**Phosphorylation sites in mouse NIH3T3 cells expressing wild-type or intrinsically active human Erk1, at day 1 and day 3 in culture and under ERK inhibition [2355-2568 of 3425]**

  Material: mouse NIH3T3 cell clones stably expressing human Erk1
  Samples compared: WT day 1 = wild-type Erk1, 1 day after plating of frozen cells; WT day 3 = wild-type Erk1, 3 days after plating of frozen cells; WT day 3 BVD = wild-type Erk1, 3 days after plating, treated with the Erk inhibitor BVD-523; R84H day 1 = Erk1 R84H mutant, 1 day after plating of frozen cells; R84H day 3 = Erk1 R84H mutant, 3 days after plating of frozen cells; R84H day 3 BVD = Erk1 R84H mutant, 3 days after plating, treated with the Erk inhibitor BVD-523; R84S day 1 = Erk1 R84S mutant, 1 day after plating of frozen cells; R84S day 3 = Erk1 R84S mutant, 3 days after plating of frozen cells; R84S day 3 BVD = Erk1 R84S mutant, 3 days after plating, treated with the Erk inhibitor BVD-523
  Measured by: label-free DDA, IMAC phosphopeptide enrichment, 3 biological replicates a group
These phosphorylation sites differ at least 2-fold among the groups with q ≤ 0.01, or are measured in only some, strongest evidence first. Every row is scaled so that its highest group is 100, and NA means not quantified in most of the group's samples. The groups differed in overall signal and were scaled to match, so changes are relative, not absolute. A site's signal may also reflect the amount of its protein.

symbol	residue	protein id	name	WT day 1	WT day 3	WT day 3 BVD	R84H day 1	R84H day 3	R84H day 3 BVD	R84S day 1	R84S day 3	R84S day 3 BVD
Hist1h2bp	S39	Q8CGP2	Histone H2B type 1-P	46	36	NA	83	100	81	NA	60	75
Dock11	T1352	A2AF47	Dedicator of cytokinesis protein 11	34	50	49	74	89	100	60	80	95
Tns3	S332	Q5SSZ5	Tensin-3	60	100	83	32	47	39	44	57	74
Hcfc1	S2029	Q61191	Host cell factor 1	100	39	45	74	49	49	92	56	45
Tnks1bp1	T995	P58871	182 kDa tankyrase-1-binding protein	NA	42	32	100	58	28	NA	69	NA
Ifi202	S275	Q9R002	Interferon-activable protein 202	NA	NA	NA	100	86	73	NA	37	39
Triobp	S1598	Q99KW3	TRIO and F-actin-binding protein	81	NA	NA	54	48	37	100	76	41
Irx1	S447	P81068	Iroquois-class homeodomain protein IRX-1	47	56	100	NA	29	32	NA	NA	34
Tut1	S133	Q8R3F9	Speckle targeted PIP5K1A-regulated poly(A) polymerase	100	NA	NA	70	40	45	78	39	34
Rbm15	S670	Q0VBL3	RNA-binding protein 15	36	47	43	30	95	69	34	31	100
Slk	S647	O54988	STE20-like serine/threonine-protein kinase	49	34	71	90	83	100	45	49	57
Kmt2e	S1364	Q3UG20	Inactive histone-lysine N-methyltransferase 2E	30	63	NA	NA	100	94	NA	80	75
Hoxa3	S264	P02831	Homeobox protein Hox-A3	70	82	100	51	NA	61	32	53	35
Nup50	S322	Q9JIH2	Nuclear pore complex protein Nup50	100	37	67	NA	55	73	93	56	76
Hdgfl2	S661	Q3UMU9	Hepatoma-derived growth factor-related protein 2	37	43	84	40	66	100	37	75	97
Ahctf1	S2188	Q8CJF7	Protein ELYS	82	41	NA	74	62	51	100	50	67
Lamb1	S1666	P02469	Laminin subunit beta-1	39	32	35	50	100	70	64	89	83
Ranbp2	S2729	Q9ERU9	E3 SUMO-protein ligase RanBP2	NA	NA	100	NA	31	80	NA	83	81
Fam117b	S176	Q3U3E2	Protein FAM117B	37	50	100	53	73	100	45	53	72
Fmnl2	S1015	A2APV2	Formin-like protein 2	97	35	NA	75	73	58	100	79	68
Bet1	S50	O35623	BET1 homolog	NA	91	35	55	73	57	NA	100	32
Mprip	S289	P97434	Myosin phosphatase Rho-interacting protein	64	66	NA	56	54	32	100	67	36
Parn	S569	Q8VDG3	Poly(A)-specific ribonuclease PARN	57	74	94	35	79	67	49	65	100
Cbx3	S99	P23198	Chromobox protein homolog 3	44	53	76	NA	59	100	29	50	92
Tnfrsf10b	S230	Q9QZM4	Tumor necrosis factor receptor superfamily member 10B	80	55	NA	100	43	39	84	NA	32
Yap1	S352	P46938	Transcriptional coactivator YAP1	80	55	NA	67	41	31	100	64	37
Hnrnpu	S58	Q8VEK3	Heterogeneous nuclear ribonucleoprotein U	36	36	77	43	100	74	29	38	90
Mia3	S1566	Q8BI84	Transport and Golgi organization protein 1 homolog	NA	30	NA	NA	100	78	NA	52	50
Mdc1	T1480	Q5PSV9	Mediator of DNA damage checkpoint protein 1	76	32	47	100	68	58	82	60	60
Macf1	S1367	Q9QXZ0	Microtubule-actin cross-linking factor 1, isoforms 1/2/3/4	100	NA	NA	64	29	NA	70	NA	35
Dennd4c	S1274	A6H8H2	DENN domain-containing protein 4C	50	63	48	84	48	40	56	100	32
Pdcl	S296	Q9DBX2	Phosducin-like protein	40	61	89	40	69	81	42	54	100
Mtcl2	S1251	E1U8D0	Microtubule cross-linking factor 2	38	51	50	100	80	67	58	53	70
Paxbp1	S297	P58501	PAX3- and PAX7-binding protein 1	45	66	86	38	100	78	37	86	64
Farp2	S1043	Q91VS8	FERM, ARHGEF and pleckstrin domain-containing protein 2	100	82	NA	44	40	NA	65	39	35
Xrn1	S1328	P97789	5'-3' exoribonuclease 1	35	91	NA	NA	83	100	57	NA	100
Rab11fip5	S296	Q8R361	Rab11 family-interacting protein 5	100	31	NA	94	NA	NA	80	37	NA
Fbxo28	S344	Q8BIG4	F-box only protein 28	100	51	41	97	52	66	99	71	45
Pip4p2	T22	Q9CZX7	Type 2 phosphatidylinositol 4,5-bisphosphate 4-phosphatase	89	71	52	100	45	31	55	36	30
Slc33a1	S42	Q99J27	Acetyl-coenzyme A transporter 1	75	100	85	62	50	34	62	57	37
Ahdc1	S46	Q6PAL7	Transcription factor Gibbin	47	90	87	53	100	99	42	62	83
Wnk1	S2007	P83741	Serine/threonine-protein kinase WNK1	NA	100	NA	NA	NA	34	NA	NA	NA
Irs1	S3	P35569	Insulin receptor substrate 1	44	47	83	51	81	100	38	47	73
Map3k20	S691	Q9ESL4	Mitogen-activated protein kinase kinase kinase 20	68	81	NA	33	74	NA	77	100	NA
Fnbp1l	S505	Q8K012	Formin-binding protein 1-like	71	100	55	NA	51	25	NA	64	40
Esf1	S657	Q3V1V3	ESF1 homolog	13	69	NA	NA	100	25	NA	87	70
Srrm2	S1276	Q8BTI8	Serine/arginine repetitive matrix protein 2	NA	NA	24	NA	44	40	NA	44	100
Nhsl3	S402	A2A7S8	NHS-like protein 3	33	48	53	55	84	100	53	69	77
R3hdm2	S923	Q80TM6	R3H domain-containing protein 2	64	94	NA	85	36	47	61	100	NA
Anxa1	S34	P10107	Annexin A1	40	56	NA	100	64	38	71	72	31
Tnks1bp1	T533	P58871	182 kDa tankyrase-1-binding protein	84	100	52	57	67	39	80	69	48
Srpk2	T331	O54781	SRSF protein kinase 2	48	36	NA	60	67	100	56	50	41
Hdgfl2	S659	Q3UMU9	Hepatoma-derived growth factor-related protein 2	64	62	100	60	66	63	44	39	61
Yap1	S94	P46938	Transcriptional coactivator YAP1	55	79	98	50	62	73	45	89	100
Eif3a	S1149	P23116	Eukaryotic translation initiation factor 3 subunit A	80	69	NA	100	NA	NA	78	35	NA
Dapk1	S696	Q80YE7	Death-associated protein kinase 1	85	100	88	73	35	32	58	41	NA
Parva	S28	Q9EPC1	Alpha-parvin	100	55	NA	NA	NA	NA	69	32	NA
Naca	T161	Q60817	Nascent polypeptide-associated complex subunit alpha	56	NA	100	19	NA	21	NA	24	NA
Arl6ip6	S80	Q8BH07	ADP-ribosylation factor-like protein 6-interacting protein 6	100	62	36	65	48	42	75	54	40
Emg1	T25	O35130	Ribosomal RNA small subunit methyltransferase NEP1	68	59	NA	76	NA	NA	100	35	29
Nipbl	S350	Q6KCD5	Nipped-B-like protein	90	NA	NA	100	56	29	NA	48	42
Obi1	S312	Q8K2Y0	ORC ubiquitin ligase 1	93	39	NA	100	42	40	91	50	50
Zfand6	S115	Q9DCH6	AN1-type zinc finger protein 6	53	52	84	41	66	100	45	72	94
Eif4g1	S1081	Q6NZJ6	Eukaryotic translation initiation factor 4 gamma 1	74	70	NA	NA	33	29	NA	100	NA
Pds5b	T1368	Q4VA53	Sister chromatid cohesion protein PDS5 homolog B	83	32	31	78	39	36	100	53	34
Atxn2	S753	O70305	Ataxin-2	88	38	NA	100	50	55	86	52	56
Nfrkb	S1288	Q6PIJ4	Nuclear factor related to kappa-B-binding protein	87	81	64	100	34	48	69	59	44
Lpar1	S344	P61793	Lysophosphatidic acid receptor 1	NA	24	30	19	100	71	43	58	76
N4bp1	S299	Q6A037	NEDD4-binding protein 1	30	57	59	43	71	100	40	69	62
Eef1akmt4	S9	P0DPE0	EEF1A lysine methyltransferase 4	100	NA	NA	67	52	42	98	59	54
Map1b	S1013	P14873	Microtubule-associated protein 1B	59	49	100	47	52	81	54	42	59
Gigyf2	S30	Q6Y7W8	GRB10-interacting GYF protein 2	16	NA	NA	37	NA	NA	100	37	NA
Tmcc1	S378	Q69ZZ6	Transmembrane and coiled-coil domains protein 1	72	71	NA	100	53	44	78	49	39
Arhgap1	S223	Q5FWK3	Rho GTPase-activating protein 1	66	49	74	88	62	50	100	29	69
Hnrnpa1	S4	P49312	Heterogeneous nuclear ribonucleoprotein A1	46	39	30	55	100	92	48	56	46
Srsf6	S301	Q3TWW8	Serine/arginine-rich splicing factor 6	35	34	54	44	96	100	38	31	78
Abi1	S183	Q8CBW3	Abl interactor 1	48	50	100	47	66	76	44	62	78
Hsph1	S510	Q61699	Heat shock protein 105 kDa	NA	23	NA	NA	41	69	NA	NA	100
Atxn3	S273	Q9CVD2	Ataxin-3	84	NA	100	NA	31	29	75	NA	16
Zcchc2	S59	Q69ZB8	Zinc finger CCHC domain-containing protein 2	80	32	NA	100	63	64	79	62	51
Rassf8	S129	Q8CJ96	Ras association domain-containing protein 8	17	NA	69	26	NA	NA	100	82	NA
Tln2	S428	Q71LX4	Talin-2	100	NA	NA	98	NA	32	NA	NA	39
Tdrd3	S627	Q91W18	Tudor domain-containing protein 3	100	NA	NA	74	37	37	96	61	36
Diaph3	S1072	Q9Z207	Protein diaphanous homolog 3	NA	NA	NA	78	NA	NA	100	38	38
Ctu1	S416	Q99J10	Cytoplasmic tRNA 2-thiolation protein 1	51	61	75	NA	51	41	100	76	75
Eif5b	S108	Q05D44	Eukaryotic translation initiation factor 5B	41	69	59	30	77	100	47	69	66
Prune2	S696	Q52KR3	Protein prune homolog 2	100	98	65	43	NA	33	NA	62	54
Bcas3	S570	Q8CCN5	BCAS3 microtubule associated cell migration factor	100	NA	NA	77	NA	NA	79	38	37
Lmna	S66	P48678	Prelamin-A/C	NA	51	55	37	96	84	47	100	90
Tuba1a	S439	P68369	Tubulin alpha-1A chain	NA	48	50	39	68	92	36	48	100
Rab28	S2	Q99KL7	Ras-related protein Rab-28	NA	33	NA	NA	69	83	NA	NA	100
Nop58	S521	Q6DFW4	Nucleolar protein 58	81	42	67	87	88	73	100	58	69
Calcrl	T322 and/or S327 and/or Y330	Q9R1W5	Calcitonin gene-related peptide type 1 receptor	100	17	NA	78	NA	NA	26	NA	NA
Cobll1	S1092	Q3UMF0	Cordon-bleu protein-like 1	80	96	39	45	50	46	100	81	70
Nedd1	S379	P33215	Protein NEDD1	71	73	47	100	NA	56	61	77	34
Rrn3	S42	B2RS91	RNA polymerase I-specific transcription initiation factor RRN3	NA	27	NA	NA	NA	NA	100	NA	24
Baiap2l1	S332	Q9DBJ3	BAR/IMD domain-containing adapter protein 2-like 1	71	51	NA	94	49	32	100	66	NA
Ptma	S2	P26350	Prothymosin alpha	48	30	46	66	75	100	50	56	92
Atxn2l	S388	Q7TQH0	Ataxin-2-like protein	NA	38	NA	NA	NA	NA	100	NA	NA
Wdhd1	S400	P59328	WD repeat and HMG-box DNA-binding protein 1	57	58	38	100	33	46	58	48	36
Rere	S1098 and/or S1105 and/or S1107	Q80TZ9	Arginine-glutamic acid dipeptide repeats protein	38	53	67	42	83	100	40	66	78
Wfs1	S32	P56695	Wolframin	41	71	61	32	100	84	NA	64	58
Eif3d	S529	O70194	Eukaryotic translation initiation factor 3 subunit D	NA	61	NA	21	100	29	55	10	63
Irf2bpl	S638	Q8K3X4	Probable E3 ubiquitin-protein ligase IRF2BPL	31	66	97	34	65	82	31	68	100
Ank3	S1451	G5E8K5	Ankyrin-3	67	60	NA	NA	NA	NA	100	32	NA
Etv6	T31	P97360	Transcription factor ETV6	60	45	NA	100	NA	NA	59	NA	NA
Htatsf1	S621	Q8BGC0	17S U2 SnRNP complex component HTATSF1	51	59	88	48	89	100	41	53	83
Ncor2	T1406	Q9WU42	Nuclear receptor corepressor 2	95	97	100	85	50	33	91	62	53
Sdc2	S188	P43407	Syndecan-2	56	NA	NA	NA	NA	NA	100	32	NA
Snx18	S20	Q91ZR2	Sorting nexin-18	100	47	69	70	NA	NA	83	38	55
Morc2a	S859	Q69ZX6	ATPase MORC2A	19	100	NA	NA	NA	11	39	NA	58
Trmt6	S289	Q8CE96	tRNA (adenine(58)-N(1))-methyltransferase non-catalytic subunit TRM6	45	64	100	48	72	88	43	77	100
Syap1	T262	Q9D5V6	Synapse-associated protein 1	39	48	100	NA	72	73	38	59	72
Rbl1	S650	Q64701	Retinoblastoma-like protein 1	65	NA	36	100	NA	NA	89	NA	NA
Prrc2c	S1475	Q3TLH4	Protein PRRC2C	NA	NA	40	NA	88	71	NA	NA	100
Tcf20	S994	Q9EPQ8	Transcription factor 20	77	95	NA	100	35	NA	89	NA	NA
Nsd2	T110	Q8BVE8	Histone-lysine N-methyltransferase NSD2	67	NA	30	100	52	50	60	50	55
Depdc1a	S110	Q8CIG0	DEP domain-containing protein 1A	98	NA	NA	100	38	38	73	34	33
Aldh1l2	T213	Q8K009	Mitochondrial 10-formyltetrahydrofolate dehydrogenase	86	NA	100	37	53	54	NA	NA	NA
Rbbp7	S354	Q60973	Histone-binding protein RBBP7	62	78	100	46	56	37	60	96	99
Ptdss1	S417	Q99LH2	Phosphatidylserine synthase 1	78	100	78	98	74	31	75	54	55
Parg	S286	O88622	Poly(ADP-ribose) glycohydrolase	NA	NA	100	67	70	81	38	51	89
Baiap2	S326	Q8BKX1	BAR/IMD domain-containing adapter protein 2	100	49	45	50	34	39	77	54	43
Tnks1bp1	S1657	P58871	182 kDa tankyrase-1-binding protein	75	100	50	65	50	40	75	70	41
Atrx	S1512	Q61687	Transcriptional regulator ATRX	68	36	54	100	81	77	81	50	61
Plec	S4620	Q9QXS1	Plectin	33	57	44	52	78	75	47	70	100
Xrn1	S1382	P97789	5'-3' exoribonuclease 1	43	67	34	55	44	35	100	92	40
Nav1	S510	Q8CH77	Neuron navigator 1	NA	90	NA	83	37	NA	55	100	NA
Akap1	S101	O08715	A-kinase anchor protein 1, mitochondrial	100	87	58	64	60	33	82	67	46
Nasp	S188	Q99MD9	Nuclear autoantigenic sperm protein	32	43	46	40	53	46	46	64	100
Pag1	S379	Q3U1F9	Phosphoprotein associated with glycosphingolipid-enriched microdomains 1	NA	100	65	NA	75	55	NA	39	41
Osbp	S333	Q3B7Z2	Oxysterol-binding protein 1	NA	36	NA	99	66	NA	100	56	NA
Map1a	S2233	Q9QYR6	Microtubule-associated protein 1A	35	NA	NA	NA	NA	97	46	NA	100
Lrrfip1	S658	Q3UZ39	Leucine-rich repeat flightless-interacting protein 1	38	49	67	46	85	NA	42	67	100
Rif1	S1565	Q6PR54	Telomere-associated protein RIF1	41	80	33	54	46	53	53	100	42
Espl1	S1509	P60330	Separin	100	NA	NA	NA	NA	44	86	39	44
Nr2c2	S68	P49117	Nuclear receptor subfamily 2 group C member 2	100	NA	NA	70	NA	38	87	39	NA
Thumpd1	S8	Q99J36	THUMP domain-containing protein 1	100	37	52	74	43	70	81	51	59
Usp34	S3396	Q6ZQ93	Ubiquitin carboxyl-terminal hydrolase 34	NA	53	NA	18	100	NA	37	16	18
Rufy1	S52	Q8BIJ7	RUN and FYVE domain-containing protein 1	66	33	38	NA	41	69	100	45	59
Cwc22	S60	Q8C5N3	Pre-mRNA-splicing factor CWC22 homolog	56	72	NA	90	63	38	75	100	65
Hspbp1	S349	Q99P31	Hsp70-binding protein 1	78	78	100	NA	38	32	45	63	57
Sh3pxd2a	S1034	O89032	SH3 and PX domain-containing protein 2A	100	NA	NA	100	NA	61	97	NA	33
Slc12a4	S967	Q9JIS8	Solute carrier family 12 member 4	100	57	52	72	48	45	84	46	41
Q3UE31	S304	Q3UE31	Uncharacterized protein KIAA0930 homolog	97	60	38	100	49	46	99	46	52
App	S441	P12023	Amyloid-beta precursor protein	55	52	100	48	35	49	51	32	42
Add3	S64	Q9QYB5	Gamma-adducin	100	32	NA	65	NA	32	NA	58	38
Fam53c	S234	Q8BXQ8	Protein FAM53C	90	95	43	90	52	54	100	NA	40
Tp53bp1	S719	P70399	TP53-binding protein 1	52	59	100	43	32	32	37	39	43
Polr1f	S325	Q78WZ7	DNA-directed RNA polymerase I subunit RPA43	66	36	43	100	46	47	79	55	56
Fam53c	S232	Q8BXQ8	Protein FAM53C	90	95	43	90	52	54	100	73	40
Ibtk	S1084	Q6ZPR6	Inhibitor of Bruton tyrosine kinase	85	100	39	37	76	40	43	59	44
Q9CQ90	S146	Q9CQ90	Uncharacterized protein C9orf85 homolog	NA	NA	NA	NA	100	36	NA	NA	96
Eps15	T779	P42567	Epidermal growth factor receptor substrate 15	83	64	58	100	48	48	77	38	42
Epb41l3	S486	Q9WV92	Band 4.1-like protein 3	100	50	46	85	35	48	66	61	42
Topbp1	S1185	Q6ZQF0	DNA topoisomerase 2-binding protein 1	71	37	42	78	64	65	71	76	100
Matr3	S598	Q8K310	Matrin-3	31	59	58	85	95	100	58	42	84
Hnrnpa2b1	S259	O88569	Heterogeneous nuclear ribonucleoproteins A2/B1	58	54	30	100	45	16	86	NA	61
Rragc	S94	Q99K70	Ras-related GTP-binding protein C	45	61	79	52	78	97	49	65	100
Ofd1	S670	Q80Z25	Centriole and centriolar satellite protein OFD1	100	NA	75	NA	54	43	99	NA	32
Ugdh	T474	O70475	UDP-glucose 6-dehydrogenase	33	54	100	43	54	46	38	39	70
Nav3	S1193	Q80TN7	Neuron navigator 3	68	42	NA	100	64	62	80	42	49
Wdr62	T1197	Q3U3T8	WD repeat-containing protein 62	19	NA	100	44	37	49	34	NA	62
Stim1	S521	P70302	Stromal interaction molecule 1	NA	NA	NA	28	66	29	NA	100	NA
Eps8l2	S242	Q99K30	Epidermal growth factor receptor kinase substrate 8-like protein 2	43	95	100	36	76	39	36	62	63
Tns2	S811	Q8CGB6	Tensin-2	98	91	72	56	50	35	100	62	35
Dmd	T58	P11531	Dystrophin	100	44	41	75	44	44	71	49	44
Htatsf1	S613	Q8BGC0	17S U2 SnRNP complex component HTATSF1	54	66	96	48	86	100	47	58	71
Sox6	S439	P40645	Transcription factor SOX-6	NA	NA	100	NA	38	33	NA	27	31
Ints10	S382	Q8K2A7	Integrator complex subunit 10	87	90	60	100	44	NA	95	67	40
Wbp11	S364	Q923D5	WW domain-binding protein 11	24	57	NA	NA	82	90	47	46	100
Sgo1	S120	Q9CXH7	Shugoshin 1	75	NA	NA	74	NA	NA	100	40	NA
Tanc2	T434	A2A690	Protein TANC2	100	47	80	88	58	47	79	35	42
Synrg	S998	Q5SV85	Synergin gamma	84	79	100	36	67	42	44	65	50
Eef2	T435	P58252	Elongation factor 2	35	46	47	44	61	59	36	51	100
Maf1	S82	Q9D0U6	Repressor of RNA polymerase III transcription MAF1 homolog	93	46	47	71	76	78	85	100	87
Cetn2	S20	Q9R1K9	Centrin-2	43	48	100	39	51	64	34	40	46
Tspyl2	S504	Q7TQI8	Testis-specific Y-encoded-like protein 2	42	66	100	37	NA	NA	37	68	NA
Stxbp5	S724	Q8K400	Syntaxin-binding protein 5	39	47	NA	100	NA	NA	NA	59	87
Sptbn1	T2186	Q62261	Spectrin beta chain, non-erythrocytic 1	69	100	NA	64	NA	NA	41	34	NA
Slc12a2	S76	P55012	Solute carrier family 12 member 2	NA	59	NA	99	NA	44	95	100	38
Tbc1d10b	T136	Q8BHL3	TBC1 domain family member 10B	80	26	NA	NA	26	15	100	13	63
Afdn	S424	Q9QZQ1	Afadin	51	49	100	36	49	52	35	41	45
Llgl1	S986	Q80Y17	Lethal(2) giant larvae protein homolog 1	41	58	71	32	83	82	59	48	100
Rfc2	S19	Q9WUK4	Replication factor C subunit 2	39	52	54	52	73	41	71	74	100
Sipa1l1	S1234	Q8C0T5	Signal-induced proliferation-associated 1-like protein 1	92	100	90	90	41	52	66	41	44
Nrbp1	S2	Q99J45	Nuclear receptor-binding protein	65	77	100	62	32	43	62	51	63
Sorbs3	S669	Q9R1Z8	Vinexin	NA	93	34	80	55	NA	89	100	NA
Ptpn1	S335	P35821	Tyrosine-protein phosphatase non-receptor type 1	61	75	NA	72	63	39	46	100	38
Pum1	S124	Q80U78	Pumilio homolog 1	100	56	46	71	37	41	76	57	34
Eps8	S658	Q08509	Epidermal growth factor receptor kinase substrate 8	46	69	36	100	52	40	63	93	37
Irf2bpl	S636	Q8K3X4	Probable E3 ubiquitin-protein ligase IRF2BPL	36	100	69	32	79	40	46	90	88
Gorasp2	T225	Q99JX3	Golgi reassembly-stacking protein 2	100	58	NA	44	NA	NA	56	32	NA
Rere	S679	Q80TZ9	Arginine-glutamic acid dipeptide repeats protein	42	50	57	56	100	95	37	86	91
Syvn1	S608	Q9DBY1	E3 ubiquitin-protein ligase synoviolin	100	34	46	75	36	NA	85	40	NA
Topors	S736	Q80Z37	E3 ubiquitin-protein ligase Topors	45	66	NA	60	88	NA	40	56	100
Ensa	S2	P60840	Alpha-endosulfine	40	62	61	85	81	100	55	90	90
Mid2	S116	Q9QUS6	Probable E3 ubiquitin-protein ligase MID2	96	84	100	99	39	37	72	38	42
Gsto1	S139	O09131	Glutathione S-transferase omega-1	NA	NA	NA	45	35	41	70	71	100
Arhgap23	S351	Q69ZH9	Rho GTPase-activating protein 23	100	96	38	93	39	NA	87	64	NA
Mtfr1l	S100	Q9CWE0	Mitochondrial fission regulator 1-like	95	100	50	72	52	46	81	97	40
Nol8	S306	Q3UHX0	Nucleolar protein 8	NA	NA	100	NA	91	83	NA	36	73
Mprip	S225	P97434	Myosin phosphatase Rho-interacting protein	89	100	94	58	49	50	73	72	89
Mphosph8	S400	Q3TYA6	M-phase phosphoprotein 8	42	NA	NA	67	NA	NA	100	43	NA
Caskin2	S699	Q8VHK1	Caskin-2	81	100	NA	51	33	40	48	39	42
Vcl	S346	Q64727	Vinculin	50	84	100	41	40	41	44	47	71
Phf2	S893	Q9WTU0	Lysine-specific demethylase PHF2	NA	100	NA	NA	NA	40	NA	NA	40
Mcm3	S681	P25206	DNA replication licensing factor MCM3	34	54	44	87	88	100	65	74	85
Akap13	S2308	E9Q394	A-kinase anchor protein 13	85	80	99	38	100	97	54	84	79
Arhgap29	S171	Q8CGF1	Rho GTPase-activating protein 29	NA	91	100	NA	30	NA	87	62	36
Msl1	S207	Q6PDM1	Male-specific lethal 1 homolog	100	40	48	NA	42	NA	87	54	34
Phactr4	S457	Q501J7	Phosphatase and actin regulator 4	55	38	50	82	85	100	48	89	52
Atxn2l	T505	Q7TQH0	Ataxin-2-like protein	81	100	49	73	63	39	67	50	45
Slk	S666	O54988	STE20-like serine/threonine-protein kinase	55	49	46	100	92	99	78	72	85